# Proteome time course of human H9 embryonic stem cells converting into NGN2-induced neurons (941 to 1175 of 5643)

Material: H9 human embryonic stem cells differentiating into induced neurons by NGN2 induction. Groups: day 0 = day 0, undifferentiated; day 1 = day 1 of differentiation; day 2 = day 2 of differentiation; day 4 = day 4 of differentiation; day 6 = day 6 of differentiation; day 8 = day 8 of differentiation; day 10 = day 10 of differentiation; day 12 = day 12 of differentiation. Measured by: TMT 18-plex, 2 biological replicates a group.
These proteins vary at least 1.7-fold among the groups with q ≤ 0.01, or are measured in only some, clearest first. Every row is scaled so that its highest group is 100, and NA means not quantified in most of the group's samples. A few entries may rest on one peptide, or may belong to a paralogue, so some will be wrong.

Gene,Accession,Name,day 0,day 1,day 2,day 4,day 6,day 8,day 10,day 12
GPRIN1,Q7Z2K8,G protein-regulated inducer of neurite outgrowth 1,21,24,26,39,63,67,87,100
AIFM2,Q9BRQ8,Ferroptosis suppressor protein 1,85,100,43,22,12,15,16,23
BICD1,Q96G01,Protein bicaudal D homolog 1,29,22,20,19,36,57,79,100
ENPP1,P22413,Ectonucleotide pyrophosphatase/phosphodiesterase family member 1,100,50,42,34,26,20,20,19
EFNA5,P52803,Ephrin-A5,8,7,13,30,37,87,100,25
KIAA1217,Q5T5P2,Sickle tail protein homolog,100,70,55,37,35,31,26,19
ANTXR2,P58335,Anthrax toxin receptor 2,19,28,41,61,80,91,98,100
CARMIL3,Q8ND23,"Capping protein, Arp2/3 and myosin-I linker protein 3",17,16,22,52,64,81,87,100
PNPLA2,Q96AD5,Patatin-like phospholipase domain-containing protein 2,77,92,100,55,34,23,20,16
PSD,A5PKW4,PH and SEC7 domain-containing protein 1,16,20,31,48,66,71,85,100
SLC44A5,Q8NCS7,Choline transporter-like protein 5,7,16,18,34,62,71,91,100
HPDL,Q96IR7,4-hydroxyphenylpyruvate dioxygenase-like protein,100,50,41,28,20,12,12,10
PLA2G4A,P47712,Cytosolic phospholipase A2,70,95,100,78,46,35,24,18
POLRMT,O00411,"DNA-directed RNA polymerase, mitochondrial",100,67,44,29,22,18,17,22
IDS,P22304,Iduronate 2-sulfatase,14,22,21,37,55,98,100,99
NDUFAF7,Q7L592,"Protein arginine methyltransferase NDUFAF7, mitochondrial",100,67,44,39,32,26,23,20
POLR1G,O15446,DNA-directed RNA polymerase I subunit RPA34,100,45,34,31,28,12,14,14
RFTN1,Q14699,Raftlin,19,17,20,37,55,70,88,100
ANKRD44,Q8N8A2,Serine/threonine-protein phosphatase 6 regulatory ankyrin repeat subunit B,13,42,64,100,93,80,82,74
PARP6,Q2NL67,Protein mono-ADP-ribosyltransferase PARP6,10,13,24,38,59,70,93,100
HLA-C,P10321,"HLA class I histocompatibility antigen, C alpha chain",100,76,54,19,14,15,16,11
FRRS1L,Q9P0K9,DOMON domain-containing protein FRRS1L,24,17,17,16,28,59,81,100
FGF2,P09038,Fibroblast growth factor 2,100,30,18,14,12,14,14,13
DDHD2,O94830,Triacylglycerol hydrolase DDHD2,21,27,40,62,79,92,96,100
GDAP1,Q8TB36,Ganglioside-induced differentiation-associated protein 1,24,16,21,45,61,82,100,98
PPM1L,Q5SGD2,Protein phosphatase 1L,21,25,34,46,65,82,95,100
SESN3,P58005,Sestrin-3,16,43,66,100,88,95,95,86
PRKCZ,Q05513,Protein kinase C zeta type,100,89,81,39,19,19,22,25
MFAP4,P55083,Microfibril-associated glycoprotein 4,10,100,61,48,74,41,43,35
SOX5,P35711,Transcription factor SOX-5,9,13,28,58,87,41,31,100
CNN2,Q99439,Calponin-2,100,79,52,37,22,20,15,9
E2F1,Q01094,Transcription factor E2F1,14,51,100,61,73,81,87,82
MSANTD4,Q8NCY6,Myb/SANT-like DNA-binding domain-containing protein 4,19,39,35,63,79,85,93,100
SKA3,Q8IX90,Spindle and kinetochore-associated protein 3,100,93,57,34,31,22,24,20
ZIC2,O95409,Zinc finger protein ZIC 2,100,19,10,21,18,19,18,19
WDR75,Q8IWA0,WD repeat-containing protein 75,100,56,34,31,26,13,11,16
TRIO,O75962,Triple functional domain protein,21,23,30,36,51,69,86,100
SLC12A2,P55011,Solute carrier family 12 member 2,19,67,100,69,75,81,78,61
ROR2,Q01974,Tyrosine-protein kinase transmembrane receptor ROR2,18,68,100,51,31,20,19,20
TMEM176B,Q3YBM2,Transmembrane protein 176B,13,14,12,23,33,58,83,100
TAPT1,Q6NXT6,Transmembrane anterior posterior transformation protein 1 homolog,16,27,35,42,53,73,84,100
KPNA2,P52292,Importin subunit alpha-1,100,70,43,22,21,22,22,18
TMTC2,Q8N394,Protein O-mannosyl-transferase TMTC2,13,19,31,39,56,96,100,69
MN1,Q10571,Transcriptional activator MN1,21,21,27,59,70,69,83,100
NCS1,P62166,Neuronal calcium sensor 1,18,15,20,32,36,63,77,100
OPTN,Q96CV9,Optineurin,20,29,39,37,52,69,86,100
TAGLN2,P37802,Transgelin-2,100,67,82,51,27,17,22,26
AASS,Q9UDR5,"Alpha-aminoadipic semialdehyde synthase, mitochondrial",100,79,62,43,36,35,28,20
SOCS1,O15524,Suppressor of cytokine signaling 1,100,38,31,21,15,14,15,20
CLCN6,P51797,H(+)/Cl(-) exchange transporter 6,24,21,30,38,54,69,86,100
ATP5PF,P18859,"ATP synthase peripheral stalk subunit F6, mitochondrial",36,9,8,8,9,74,100,15
SHROOM2,Q13796,Protein Shroom2,62,85,100,62,49,40,29,20
NPTX2,P47972,Neuronal pentraxin-2,17,75,100,50,70,62,43,37
FASN,P49327,Fatty acid synthase,100,80,84,38,24,24,21,19
ARHGAP6,O43182,Rho GTPase-activating protein 6,16,38,66,85,86,100,76,67
AGMAT,Q9BSE5,"Guanidino acid hydrolase, mitochondrial",100,61,33,21,13,18,15,10
PPRC1,Q5VV67,Peroxisome proliferator-activated receptor gamma coactivator-related protein 1,100,54,25,22,22,15,11,14
SLC19A1,P41440,Reduced folate transporter,100,55,41,19,20,18,19,18
GGACT,Q9BVM4,Gamma-glutamylaminecyclotransferase,17,27,51,81,82,100,94,91
CDH6,P55285,Cadherin-6,13,20,18,20,24,49,79,100
CTNNA2,P26232,Catenin alpha-2,23,21,24,24,38,59,77,100
AMPH,P49418,Amphiphysin,22,26,44,48,67,89,100,92
CHCHD6,Q9BRQ6,MICOS complex subunit MIC25,11,22,29,53,64,67,56,100
CD99,P14209,CD99 antigen,11,22,38,66,100,87,63,61
DMD,P11532,Dystrophin,100,92,97,71,42,30,25,18
ORMDL3,Q8N138,ORM1-like protein 3,20,64,100,52,62,88,78,41
SCCPDH,Q8NBX0,Saccharopine dehydrogenase-like oxidoreductase,24,21,23,36,53,77,95,100
KCTD8,Q6ZWB6,BTB/POZ domain-containing protein KCTD8,16,43,100,95,75,78,84,82
RBM20,Q5T481,RNA-binding protein 20,18,26,47,69,81,83,96,100
TGFB1,P01137,Transforming growth factor beta-1 proprotein,12,14,12,28,67,71,99,100
PPP1R3E,Q9H7J1,Protein phosphatase 1 regulatory subunit 3E,16,32,80,100,90,90,89,86
A0A6Q8PFP0,A0A6Q8PFP0,"readthrough, Cyclin N-terminal domain-containing protein",24,22,33,51,65,78,97,100
TRIM3,O75382,Tripartite motif-containing protein 3,21,27,42,65,57,62,76,100
FDXR,P22570,"NADPH:adrenodoxin oxidoreductase, mitochondrial",23,22,36,100,74,77,79,66
DDX18,Q9NVP1,ATP-dependent RNA helicase DDX18,100,38,34,32,32,16,18,20
PLCH2,O75038,"1-phosphatidylinositol 4,5-bisphosphate phosphodiesterase eta-2",7,13,28,18,24,37,59,100
HEPH,Q9BQS7,Hephaestin,59,91,100,87,69,44,35,20
UTP20,O75691,Small subunit processome component 20 homolog,100,48,29,33,26,19,17,20
SKA2,Q8WVK7,Spindle and kinetochore-associated protein 2,100,100,72,41,41,25,27,21
MYBBP1A,Q9BQG0,Myb-binding protein 1A,100,56,35,32,25,18,20,22
NLGN2,Q8NFZ4,Neuroligin-2,20,33,54,65,75,71,100,95
CADM2,Q8N3J6,Cell adhesion molecule 2,13,22,40,86,100,84,82,74
DNAJB6,O75190,DnaJ homolog subfamily B member 6,100,38,25,23,24,19,21,22
CRYL1,Q9Y2S2,Lambda-crystallin homolog,15,29,32,53,73,88,99,100
PRR11,Q96HE9,Proline-rich protein 11,76,100,61,22,22,19,19,16
MYORG,Q6NSJ0,Myogenesis-regulating glycosidase,100,98,52,21,19,18,22,16
SCAPER,Q9BY12,S phase cyclin A-associated protein in the endoplasmic reticulum,21,26,39,50,68,73,85,100
SLC5A3,P53794,Sodium/myo-inositol cotransporter,100,71,51,18,20,14,17,21
NEK2,P51955,Serine/threonine-protein kinase Nek2,59,100,83,30,28,20,19,16
ABR,Q12979,Active breakpoint cluster region-related protein,21,28,43,42,58,70,83,100
TINAGL1,Q9GZM7,Tubulointerstitial nephritis antigen-like,12,79,24,17,18,100,69,46
REEP2,Q9BRK0,Receptor expression-enhancing protein 2,24,16,17,25,39,73,94,100
CRTC1,Q6UUV9,CREB-regulated transcription coactivator 1,20,24,38,47,60,86,100,98
KLHL29,Q96CT2,Kelch-like protein 29,17,35,100,79,62,48,41,40
EPHB2,P29323,Ephrin type-B receptor 2,22,36,52,50,72,95,100,94
NUCKS1,Q9H1E3,Nuclear ubiquitous casein and cyclin-dependent kinase substrate 1,19,21,31,63,65,96,92,100
BMPR2,Q13873,Bone morphogenetic protein receptor type-2,19,22,22,41,61,79,96,100
PPM1H,Q9ULR3,Protein phosphatase 1H,100,47,26,19,18,16,16,19
EGFR,P00533,Epidermal growth factor receptor,38,22,23,22,28,38,64,100
DTL,Q9NZJ0,Denticleless protein homolog,100,71,57,37,32,20,25,25
HIVEP2,P31629,Transcription factor HIVEP2,18,14,18,40,52,91,100,58
ARHGAP23,Q9P227,Rho GTPase-activating protein 23,100,38,20,13,13,17,20,27
LOXL1,Q08397,Lysyl oxidase homolog 1,22,27,59,55,71,91,100,87
TAP1,Q03518,Antigen peptide transporter 1,93,100,68,35,20,16,21,18
RNF138,Q8WVD3,E3 ubiquitin-protein ligase RNF138,100,47,29,19,17,16,17,14
CYTH2,Q99418,Cytohesin-2,48,17,14,13,14,56,100,22
SHCBP1,Q8NEM2,SHC SH2 domain-binding protein 1,74,100,79,30,25,20,21,22
USP40,Q9NVE5,Ubiquitin carboxyl-terminal hydrolase 40,20,27,53,90,94,100,94,86
SCAMP5,Q8TAC9,Secretory carrier-associated membrane protein 5,17,21,32,53,64,71,89,100
ZNF93,P35789,Zinc finger protein 93,100,64,32,16,21,20,19,22
ADGRL3,Q9HAR2,Adhesion G protein-coupled receptor L3,17,42,46,69,69,77,93,100
TTYH1,Q9H313,Protein tweety homolog 1,95,100,21,52,63,20,16,14
SLC25A25,Q6KCM7,Mitochondrial adenyl nucleotide antiporter SLC25A25,22,31,35,35,52,74,96,100
LDB1,Q86U70,LIM domain-binding protein 1,24,22,31,57,66,98,100,99
POLR1E,Q9GZS1,DNA-directed RNA polymerase I subunit RPA49,100,50,40,40,36,16,18,20
CORO1A,P31146,Coronin-1A,20,35,38,34,49,69,89,100
PARD6B,Q9BYG5,Partitioning defective 6 homolog beta,100,91,70,49,37,33,28,22
PLAAT3,P53816,Phospholipase A and acyltransferase 3,100,51,34,14,15,22,22,23
GAMT,Q14353,Guanidinoacetate N-methyltransferase,20,27,47,100,93,89,92,98
MELTF,P08582,Melanotransferrin,15,33,80,91,79,78,81,100
DLGAP5,Q15398,Disks large-associated protein 5,100,97,69,32,32,28,24,21
MICALL2,Q8IY33,MICAL-like protein 2,17,26,48,52,71,61,82,100
LYSMD1,Q96S90,LysM and putative peptidoglycan-binding domain-containing protein 1,21,39,57,55,67,85,86,100
SEZ6L2,Q6UXD5,Seizure 6-like protein 2,20,19,19,30,58,94,100,97
ZNF516,Q92618,Zinc finger protein 516,21,41,83,97,95,100,86,85
DPP10,Q8N608,Inactive dipeptidyl peptidase 10,17,17,52,63,71,79,100,76
EBF2,Q9HAK2,Transcription factor COE2,9,30,31,34,61,72,100,53
EPS8L2,Q9H6S3,Epidermal growth factor receptor kinase substrate 8-like protein 2,63,56,68,100,40,29,28,21
VAMP2,P63027,Vesicle-associated membrane protein 2,25,23,29,59,71,74,92,100
NID2,Q14112,Nidogen-2,8,40,80,100,65,54,59,36
VPS9D1,Q9Y2B5,VPS9 domain-containing protein 1,18,56,69,74,75,87,98,100
LZTS1,Q9Y250,Leucine zipper putative tumor suppressor 1,21,46,59,90,76,76,81,100
PDCD4,Q53EL6,Programmed cell death protein 4,17,19,55,100,87,46,51,44
TMT1A,Q9H8H3,Thiol S-methyltransferase TMT1A,100,50,29,22,18,18,18,16
SHROOM3,Q8TF72,Protein Shroom3,75,100,85,92,61,38,28,22
SOX2,P48431,Transcription factor SOX-2,100,26,14,32,31,23,16,12
PLTP,P55058,Phospholipid transfer protein,100,29,27,43,25,21,22,16
QPCT,Q16769,Glutaminyl-peptide cyclotransferase,100,31,20,9,10,16,15,16
CRYBG1,Q9Y4K1,Beta/gamma crystallin domain-containing protein 1,100,96,49,27,21,25,24,26
IGSF21,Q96ID5,Immunoglobulin superfamily member 21,93,100,53,25,18,17,19,20
NUP35,Q8NFH5,Nucleoporin NUP35,100,49,43,39,33,23,19,22
STXBP1,P61764,Syntaxin-binding protein 1,17,26,37,46,56,64,85,100
CDH11,P55287,Cadherin-11,15,29,44,82,100,50,59,58
SH3GL2,Q99962,Endophilin-A1,17,61,100,47,33,39,40,32
LRRN2,O75325,Leucine-rich repeat neuronal protein 2,49,86,100,34,30,29,21,17
OAT,P04181,"Ornithine aminotransferase, mitochondrial",95,100,79,40,27,29,30,22
SCD,O00767,Stearoyl-CoA desaturase,37,100,42,15,25,12,11,23
WNK2,Q9Y3S1,Serine/threonine-protein kinase WNK2,81,100,84,45,35,34,26,23
ECT2,Q9H8V3,Protein ECT2,100,56,41,24,27,22,21,18
APOL2,Q9BQE5,Apolipoprotein L2,100,49,37,17,19,21,21,8
NDRG4,Q9ULP0,Protein NDRG4,30,30,22,18,29,53,82,100
LMBRD2,Q68DH5,G-protein coupled receptor-associated protein LMBRD2,13,28,47,52,59,73,87,100
ZFHX3,Q15911,Zinc finger homeobox protein 3,24,27,31,76,85,100,98,99
ZHX3,Q9H4I2,Zinc fingers and homeoboxes protein 3,19,81,100,64,44,33,28,28
FBXL20,Q96IG2,F-box/LRR-repeat protein 20,17,23,32,70,86,91,100,96
SMARCD3,Q6STE5,SWI/SNF-related matrix-associated actin-dependent regulator of chromatin subfamily D member 3,16,17,19,46,67,85,90,100
CD2AP,Q9Y5K6,CD2-associated protein,99,100,85,60,40,32,27,24
RIGI,O95786,Antiviral innate immune response receptor RIG-I,100,68,39,26,25,28,23,20
OIP5,O43482,Protein Mis18-beta,100,92,84,50,51,25,18,29
ERCC6L,Q2NKX8,DNA excision repair protein ERCC-6-like,100,63,49,27,25,26,27,16
ARHGEF11,O15085,Rho guanine nucleotide exchange factor 11,22,43,66,77,88,97,100,95
PDZD2,O15018,PDZ domain-containing protein 2,24,24,28,32,57,75,94,100
OBSCN,Q5VST9,Obscurin,16,17,30,70,85,100,100,91
ARHGAP21,Q5T5U3,Rho GTPase-activating protein 21,24,24,25,38,55,71,88,100
CDC42EP3,Q9UKI2,Cdc42 effector protein 3,100,32,26,19,18,22,26,26
DDX47,Q9H0S4,Probable ATP-dependent RNA helicase DDX47,100,51,40,38,32,18,19,21
RAB27A,P51159,Ras-related protein Rab-27A,43,79,100,49,38,33,24,18
AFAP1L2,Q8N4X5,Actin filament-associated protein 1-like 2,100,73,47,16,13,22,17,14
PRORP,O15091,Mitochondrial ribonuclease P catalytic subunit,100,60,50,40,31,22,25,24
BRCA2,P51587,Breast cancer type 2 susceptibility protein,100,95,74,37,34,25,26,24
PCDH8,O95206,Protocadherin-8,NA,100,11,43,73,51,44,17
PIP5K1C,O60331,Phosphatidylinositol 4-phosphate 5-kinase type-1 gamma,20,20,33,40,48,67,72,100
MUTYH,Q9UIF7,Adenine DNA glycosylase,100,62,63,46,35,23,18,22
HK2,P52789,Hexokinase-2,100,85,60,33,25,31,27,24
SERPINE2,P07093,Glia-derived nexin,100,42,31,33,27,17,20,18
COL4A2,P08572,Collagen alpha-2(IV) chain,13,84,33,23,21,100,87,50
AGPAT4,Q9NRZ5,1-acyl-sn-glycerol-3-phosphate acyltransferase delta,22,49,66,54,65,85,100,86
SMAD3,P84022,Mothers against decapentaplegic homolog 3,34,65,90,100,87,58,31,19
TCOF1,Q13428,Treacle protein,100,39,40,53,38,17,16,20
MANEAL,Q5VSG8,"Glycoprotein endo-alpha-1,2-mannosidase-like protein",20,21,17,30,51,87,99,100
ZNF121,P58317,Zinc finger protein 121,100,50,27,30,27,25,24,19
USP30,Q70CQ3,Ubiquitin carboxyl-terminal hydrolase 30,23,33,50,79,89,98,100,96
TMEFF1,Q8IYR6,Tomoregulin-1,14,16,18,25,48,51,89,100
FES,P07332,Tyrosine-protein kinase Fes/Fps,47,72,100,100,76,28,13,18
PLS1,Q14651,Plastin-1,86,100,85,45,29,26,25,25
INCENP,Q9NQS7,Inner centromere protein,100,77,50,24,25,25,22,19
IFIT5,Q13325,Interferon-induced protein with tetratricopeptide repeats 5,20,28,40,56,83,99,100,91
BACE1,P56817,Beta-secretase 1,16,31,55,51,69,77,95,100
GPR50,Q13585,Melatonin-related receptor,16,37,46,82,82,52,78,100
P3H4,Q92791,Endoplasmic reticulum protein SC65,100,73,81,67,59,49,32,21
CBR4,Q8N4T8,3-oxoacyl-[acyl-carrier-protein] reductase,24,31,49,100,87,98,88,66
LYN,P07948,Tyrosine-protein kinase Lyn,100,55,53,56,44,34,21,17
MCOLN3,Q8TDD5,Mucolipin-3,17,79,100,74,55,34,34,26
TRIM55,Q9BYV6,Tripartite motif-containing protein 55,30,100,78,39,19,29,26,23
CENPE,Q02224,Centromere-associated protein E,100,99,63,31,34,27,25,25
PKN3,Q6P5Z2,Serine/threonine-protein kinase N3,82,66,100,47,53,23,18,20
CDCA5,Q96FF9,Sororin,100,54,27,18,19,15,15,13
CDC123,O75794,Translation initiation factor eIF2 assembly protein,100,47,28,23,21,23,21,19
MAGI2,Q86UL8,"Membrane-associated guanylate kinase, WW and PDZ domain-containing protein 2",55,27,22,45,47,57,70,100
PTGFRN,Q9P2B2,Prostaglandin F2 receptor negative regulator,21,41,69,100,66,47,43,42
OSBPL10,Q9BXB5,Oxysterol-binding protein-related protein 10,100,69,48,29,25,28,24,23
SDC4,P31431,Syndecan-4,100,68,48,37,24,24,23,16
LRRC8C,Q8TDW0,Volume-regulated anion channel subunit LRRC8C,18,61,100,68,53,41,35,29
CALB1,P05937,Calbindin,51,100,48,23,18,21,23,22
KIT,P10721,Mast/stem cell growth factor receptor Kit,100,42,32,20,24,28,25,21
MYO5A,Q9Y4I1,Unconventional myosin-Va,19,26,38,59,64,75,91,100
DOCK8,Q8NF50,Dedicator of cytokinesis protein 8,19,45,81,100,84,69,59,50
NEK7,Q8TDX7,Serine/threonine-protein kinase Nek7,23,39,47,65,78,85,96,100
PLEKHH1,Q9ULM0,Pleckstrin homology domain-containing family H member 1,100,57,46,21,20,21,14,13
ARHGAP28,Q9P2N2,Rho GTPase-activating protein 28,22,34,67,100,95,63,66,58
PLD3,Q8IV08,5'-3' exonuclease PLD3,21,45,100,71,43,52,50,42
PINX1,Q96BK5,PIN2/TERF1-interacting telomerase inhibitor 1,100,57,42,31,27,16,15,16
FBXL2,Q9UKC9,F-box/LRR-repeat protein 2,13,21,29,37,41,69,90,100
ATP1A2,P50993,Sodium/potassium-transporting ATPase subunit alpha-2,100,57,31,32,26,15,17,19
USP51,Q70EK9,Ubiquitin carboxyl-terminal hydrolase 51,84,100,80,58,35,27,22,14
RTKN,Q9BST9,Rhotekin,100,63,50,39,27,27,26,20
CCDC61,Q9Y6R9,Centrosomal protein CCDC61,100,26,18,15,15,13,14,10
BBS2,Q9BXC9,BBSome complex member BBS2,23,25,39,65,79,86,98,100
CEBPZ,Q03701,CCAAT/enhancer-binding protein zeta,100,49,38,29,22,18,19,19
ASAP1,Q9ULH1,"Arf-GAP with SH3 domain, ANK repeat and PH domain-containing protein 1",23,28,36,47,61,52,70,100
AK1,P00568,Adenylate kinase isoenzyme 1,24,27,34,44,48,69,85,100
SPIRE2,Q8WWL2,Protein spire homolog 2,21,23,42,55,84,93,95,100
SCARB2,Q14108,Lysosome membrane protein 2,20,26,52,66,82,81,100,100
CEMIP,Q8WUJ3,Cell migration-inducing and hyaluronan-binding protein,9,54,19,18,16,100,71,45
SAT2,Q96F10,Thialysine N-epsilon-acetyltransferase,12,36,100,76,44,60,63,61
MTPN,P58546,Myotrophin,19,28,37,47,61,76,97,100
PKP2,Q99959,Plakophilin-2,100,60,43,29,23,16,16,15
ENTPD8,Q5MY95,Ectonucleoside triphosphate diphosphohydrolase 8,7,100,94,13,8,8,4,7
AADAT,Q8N5Z0,"Kynurenine/alpha-aminoadipate aminotransferase, mitochondrial",23,36,37,57,76,92,100,96
CDC34,P49427,Ubiquitin-conjugating enzyme E2 R1,51,12,9,6,7,34,100,10
NECAB1,Q8N987,N-terminal EF-hand calcium-binding protein 1,21,17,15,22,46,77,100,80
RAP1GAP2,Q684P5,Rap1 GTPase-activating protein 2,100,51,50,24,23,32,36,39
USP36,Q9P275,Ubiquitin carboxyl-terminal hydrolase 36,100,45,30,33,26,19,16,18
NUDT14,O95848,Uridine diphosphate glucose pyrophosphatase NUDT14,21,22,35,27,28,60,87,100
TIAM2,Q8IVF5,Rho guanine nucleotide exchange factor TIAM2,19,100,85,63,60,51,67,72